# Protein levels in Leishmania donovani polyamine-synthesis deletion promastigotes during 48 h of polyamine starvation (1 to 143 of 431)

Leishmania donovani makes spermidine from ornithine in two steps: ornithine decarboxylase produces putrescine, and spermidine synthase turns it into spermidine. Promastigotes lacking ornithine decarboxylase were grown with putrescine, and those lacking spermidine synthase were grown with spermidine. Both lines were then washed into polyamine-free medium and sampled at 0, 24 and 48 h. Without putrescine, the ornithine decarboxylase mutant stops dividing at once, whereas the spermidine synthase mutant keeps its putrescine pool and grows slowly.

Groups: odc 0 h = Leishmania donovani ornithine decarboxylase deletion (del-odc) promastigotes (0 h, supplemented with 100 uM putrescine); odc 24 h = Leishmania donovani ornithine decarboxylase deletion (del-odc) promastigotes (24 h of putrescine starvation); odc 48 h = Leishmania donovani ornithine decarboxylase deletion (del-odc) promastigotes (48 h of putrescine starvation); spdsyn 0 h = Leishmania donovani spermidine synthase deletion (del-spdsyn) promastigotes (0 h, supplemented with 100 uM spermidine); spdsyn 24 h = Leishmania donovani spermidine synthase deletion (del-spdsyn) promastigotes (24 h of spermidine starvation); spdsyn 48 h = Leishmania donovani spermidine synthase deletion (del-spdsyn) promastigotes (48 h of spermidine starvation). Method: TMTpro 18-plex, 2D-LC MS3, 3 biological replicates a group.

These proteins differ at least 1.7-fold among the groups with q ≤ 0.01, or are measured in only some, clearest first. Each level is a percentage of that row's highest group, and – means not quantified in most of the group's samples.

gene_name,protein,odc 0 h,odc 24 h,odc 48 h,spdsyn 0 h,spdsyn 24 h,spdsyn 48 h
LDBPK_151300b,IQ calmodulin-binding motif family protein,3,25,28,4,100,33
LDBPK_091050,Chorein N-terminal domain-containing protein,6,24,25,9,100,45
LDBPK_091170,Uncharacterized protein,10,43,54,16,100,53
LDBPK_120105,ornithine decarboxylase,18,20,24,100,88,96
LDBPK_231750,"Ciliary basal body-associated, B9 family protein",4,27,29,5,100,33
LDBPK_131290,Uncharacterized protein,100,14,13,19,17,17
LDBPK_352690,Uncharacterized protein,7,26,28,10,100,41
LDBPK_140470,Cystathionine beta-lyase-like protein,66,37,22,100,62,39
LDBPK_101440,Phosphate transporter,56,22,16,100,62,43
LDBPK_040570,"Spermidine synthase, putative",90,94,100,21,18,22
LDBPK_131220,Uncharacterized protein,17,25,18,45,79,100
LDBPK_220100,"Amino acid permease, putative",82,27,20,100,40,27
LDBPK_210850,Uncharacterized protein,100,50,25,95,81,68
LDBPK_323820,3-hydroxyisobutyryl-coenzyme a hydrolase-like protein,49,42,28,100,75,51
LDBPK_280850,"Putative dual-specificity protein phosphatase, putative",18,34,38,19,100,56
LDBPK_262590,Uncharacterized protein,97,53,30,100,86,69
LDBPK_072480,60S acidic ribosomal protein P0,100,64,35,86,83,64
LDBPK_282050,"Zinc transporter, putative",100,43,37,67,23,50
LDBPK_040190,Surface antigen-like protein,31,26,22,95,100,94
LDBPK_040160,Surface antigen-like protein,30,27,24,100,64,51
LDBPK_281250,"Long-chain-fatty-acid-coA ligase protein,putative",18,35,37,18,100,46
LDBPK_351900,"60S Ribosomal protein L36, putative",100,62,35,83,75,64
LDBPK_351050,Cupin_5 domain-containing protein,100,49,31,81,67,51
LDBPK_280980,Ribonucleoside-diphosphate reductase,100,53,35,72,65,43
LDBPK_313050,Squalene synthase,100,41,31,88,60,49
LDBPK_332260,Kinesin-like protein,93,100,9,6,10,10
LDBPK_242140,"60S ribosomal protein L26, putative",100,62,39,88,82,66
LDBPK_140710,Elongation of fatty acids protein,99,65,35,100,88,66
LDBPK_241710,Fatty acyl-CoA reductase,100,40,32,73,51,53
LDBPK_351870,"60S ribosomal protein L5, putative",100,66,39,83,78,65
LDBPK_282560,WW domain-containing protein,24,38,43,29,100,54
LDBPK_352040,60S ribosomal protein L32,100,65,38,84,77,61
LDBPK_111110,"60S ribosomal protein L28, putative",100,67,37,87,79,68
LDBPK_040560,DENN domain-containing protein,84,90,100,41,38,35
LDBPK_290640,"ATP-binding cassette protein subfamily A, member 10, putative",32,74,62,40,77,100
LDBPK_322830,60S ribosomal protein L27,100,63,39,84,82,66
LDBPK_030240,"Ribosomal protein L38, putative",100,61,38,81,76,62
LDBPK_312170,Uncharacterized protein,46,37,24,100,78,70
LDBPK_352230,"60S ribosomal protein L12, putative",100,67,37,85,78,66
LDBPK_350600,60S ribosomal protein L18a,100,61,35,77,71,64
LDBPK_353810,"60S ribosomal protein L27A/L29, putative",100,61,37,86,75,67
LDBPK_363550,60S ribosomal protein L29,100,54,33,73,60,59
LDBPK_303160,"S-adenosylmethionine decarboxylase proenzyme-like, putative",24,43,34,32,98,100
LDBPK_101370,Uncharacterized protein,100,69,61,51,35,34
LDBPK_060410,"60S ribosomal protein L19, putative",100,67,40,85,80,67
LDBPK_353840,"60S ribosomal protein L23, putative",100,65,41,88,85,68
LDBPK_231320,Stealth_CR2 domain-containing protein,100,86,39,32,24,32
LDBPK_044360,2-Hacid_dh_C domain-containing protein,100,56,39,83,88,61
LDBPK_211450,Thymidine kinase,100,64,37,80,64,47
LDBPK_131410,"60S ribosomal protein L44, putative",100,64,35,75,74,56
LDBPK_362190,TPR repeat family protein,87,82,32,82,100,58
LDBPK_323320,"Ribosomal protein L3, putative",100,67,41,83,79,73
LDBPK_342390,Uncharacterized protein,100,61,33,96,79,60
LDBPK_350240,60S ribosomal protein L30,100,66,40,87,83,66
LDBPK_080810,Uncharacterized protein,100,46,41,54,49,54
LDBPK_331550,RRM domain-containing protein,100,25,25,98,33,28
LDBPK_366560,"Glucose transporter, lmgt1",100,43,35,89,65,59
LDBPK_030670,"DEAD/DEAH box helicase/Type III restriction enzyme, res subunit, putative",93,97,100,50,48,50
LDBPK_350840,"Aspartate aminotransferase, putative",100,55,43,75,63,47
LDBPK_212190,60S ribosomal protein L37a,100,60,39,78,74,66
LDBPK_353730,"Ribulose-phosphate 3-epimerase, putative",100,61,35,78,64,51
LDBPK_060590,"60S ribosomal protein L23a, putative",100,71,42,88,85,73
LDBPK_363930,"60S ribosomal protein L34, putative",100,65,41,83,83,70
LDBPK_170890,Kinesin-like protein,62,71,35,88,100,85
LDBPK_354620,SET domain family protein,95,55,45,100,87,72
LDBPK_200660,Uncharacterized protein,100,68,39,90,79,69
LDBPK_260610,"10 kDa heat shock protein, putative",94,92,100,54,51,44
LDBPK_060300,MYND finger domain-like protein,88,54,37,100,93,62
LDBPK_081220,Dimethylargininase,39,70,92,48,64,100
LDBPK_311190,Cytochrome b5 heme-binding domain-containing protein,55,62,33,86,100,95
LDBPK_010540,"Long chain fatty acid CoA ligase, putative",100,44,32,71,65,48
LDBPK_040690,"Axonemal dynein light chain, putative",95,75,40,100,98,75
LDBPK_261680,Sphingolipid 4-desaturase,100,75,44,94,74,65
LDBPK_070550,60S ribosomal protein L7a,100,68,44,87,84,67
LDBPK_220004,"60S ribosomal protein L11 (L5, L16)",100,70,46,83,77,69
LDBPK_331200,DUF7497 domain-containing protein,100,46,27,79,77,49
LDBPK_321320,CRAL-TRIO domain-containing protein,34,36,42,78,87,100
LDBPK_251130,MGT2 magnesium transporter,100,53,40,78,71,59
LDBPK_292570,"60S ribosomal protein L13, putative",100,64,41,81,72,59
LDBPK_150430,"60S acidic ribosomal protein, putative",100,64,28,75,71,55
LDBPK_240040,"60S ribosomal protein L17, putative",100,64,37,83,78,63
LDBPK_201270,DUF1935 domain-containing protein,36,41,39,99,100,97
LDBPK_051210,Surface antigen-like protein,35,33,41,100,78,76
LDBPK_241840,Inhibitor of cysteine peptidase,100,59,45,87,68,62
LDBPK_353330,"60S ribosomal subunit protein L31, putative",100,65,41,86,83,70
LDBPK_340910,"60S ribosomal protein L13a, putative",100,67,47,85,84,70
LDBPK_363430,"60S ribosomal protein L22, putative",100,67,43,89,86,74
LDBPK_333120,Uncharacterized protein,38,42,41,87,99,100
LDBPK_301440,"N-acyl-L-amino acid amidohydrolase, putative",55,46,45,100,70,60
LDBPK_201230,"Calpain-like cysteine peptidase, putative",36,42,42,75,88,100
LDBPK_200490,Ribosomal RNA-processing protein 8,100,60,44,88,76,70
LDBPK_311200,Cytochrome b5 heme-binding domain-containing protein,100,68,40,84,92,60
LDBPK_260160,"60S ribosomal protein L7, putative",100,63,42,80,77,59
LDBPK_343440,"60S ribosomal protein L21, putative",100,67,39,87,76,76
LDBPK_170960,Uncharacterized protein,44,38,28,100,63,76
LDBPK_332400,Uncharacterized protein,100,62,41,95,86,59
LDBPK_272680,"Amino acid permease, putative",100,89,99,66,51,48
LDBPK_141570,Uncharacterized protein,31,100,85,34,70,66
LDBPK_241110,Hypothetical predicted multipass transmembrane protein,100,48,34,72,59,57
LDBPK_260630,"Protein disulfide isomerase, putative",100,99,88,54,52,54
LDBPK_040750,"60S ribosomal protein L10, putative",100,59,39,84,81,71
LDBPK_282370,"Glycoprotein 96-92, putative",100,87,83,75,55,46
LDBPK_101390,Uncharacterized protein,81,95,100,53,47,57
LDBPK_333150,Uncharacterized protein,36,54,54,65,77,100
LDBPK_262700,"ATP-binding cassette protein subfamily B, member 2, putative",51,48,34,100,93,93
LDBPK_150060,MIF4G domain-containing protein,100,61,45,98,88,79
LDBPK_221370,"40S ribosomal protein L14, putative",100,69,47,84,81,69
LDBPK_120340,Uncharacterized protein,83,93,100,50,55,69
LDBPK_251300,Uncharacterized protein,100,51,42,70,76,57
LDBPK_302740,"TPR domain protein, conserved",100,68,51,96,86,61
LDBPK_272080,Uncharacterized protein,94,66,36,100,76,78
LDBPK_230390,Uncharacterized protein,70,92,100,45,47,49
LDBPK_362780,Methyltransf_11 domain-containing protein,36,44,52,36,100,63
LDBPK_020710,"Peptidyl-dipeptidase, putative",99,53,38,100,58,59
LDBPK_060420,Uncharacterized protein,100,64,36,93,87,72
LDBPK_101410,Uncharacterized protein,93,94,100,53,41,52
LDBPK_010520,"Fatty acyl CoA synthetase 2, putative",78,41,35,100,82,45
LDBPK_361900,"Ras-like small GTPases, putative",98,61,42,100,82,65
LDBPK_212090,60S ribosomal protein L32,100,67,41,89,77,76
LDBPK_260290,Aminopeptidase,84,90,100,58,52,65
LDBPK_230850,PriCT_2 domain-containing protein,100,83,65,56,53,49
LDBPK_101420,Uncharacterized protein,81,91,100,48,49,50
LDBPK_070910,Flavoprotein subunit-like protein,100,56,41,74,44,31
LDBPK_302230,DUF155 domain-containing protein,100,59,45,97,68,66
LDBPK_303780,"60S acidic ribosomal protein P2, putative",100,68,38,82,80,67
LDBPK_323140,ATP binding protein-like protein,100,63,53,88,69,51
LDBPK_252490,Integral membrane protein,100,69,39,78,62,51
LDBPK_361190,Uncharacterized protein,100,56,52,52,60,61
LDBPK_231120,Cytosolic leucyl aminopeptidase,67,84,100,41,56,68
LDBPK_352600,"Cytochrome P450 reductase, putative",45,65,79,56,72,100
LDBPK_333070,Uncharacterized protein,42,52,45,97,91,100
LDBPK_310010,5-methyltetrahydropteroyltriglutamate--homocysteine S-methyltransferase,90,51,43,100,68,64
LDBPK_260780,Glutathione peroxidase,69,95,100,49,53,65
LDBPK_363650,Uncharacterized protein,100,71,50,99,86,82
LDBPK_354470,Uncharacterized protein,100,65,52,97,74,58
LDBPK_050930,"Ubiquitin-conjugating enzyme, putative",87,69,37,90,100,95
LDBPK_365870,Isoleucyl-tRNA synthetase,100,78,79,79,63,52
LDBPK_364720,Uncharacterized protein,100,72,45,92,89,81
LDBPK_311850,Amino acid permease,100,50,37,97,63,52
LDBPK_350400,40S ribosomal protein S3a,100,76,51,84,87,74
LDBPK_342150,Uncharacterized protein,97,68,50,100,79,79
LDBPK_351010,Uncharacterized protein,100,76,53,94,83,81
LDBPK_312130,Uncharacterized protein,100,61,36,85,83,56

Ornithine decarboxylase is low in all ornithine decarboxylase-deletion groups, and spermidine synthase is low in all spermidine synthase-deletion groups, which matches each line's genotype; the residual signal is typical of isobaric-tag ratio compression. Ribosomal proteins such as P0, L5, L7a, L26 and L36 fall steadily over 48 h of putrescine starvation, and fall less in the spermidine-starved line, in keeping with the faster growth arrest of the ornithine decarboxylase mutant. The two lines also differ in selection drug and in the polyamine supplied, so differences between lines are not due to genotype alone.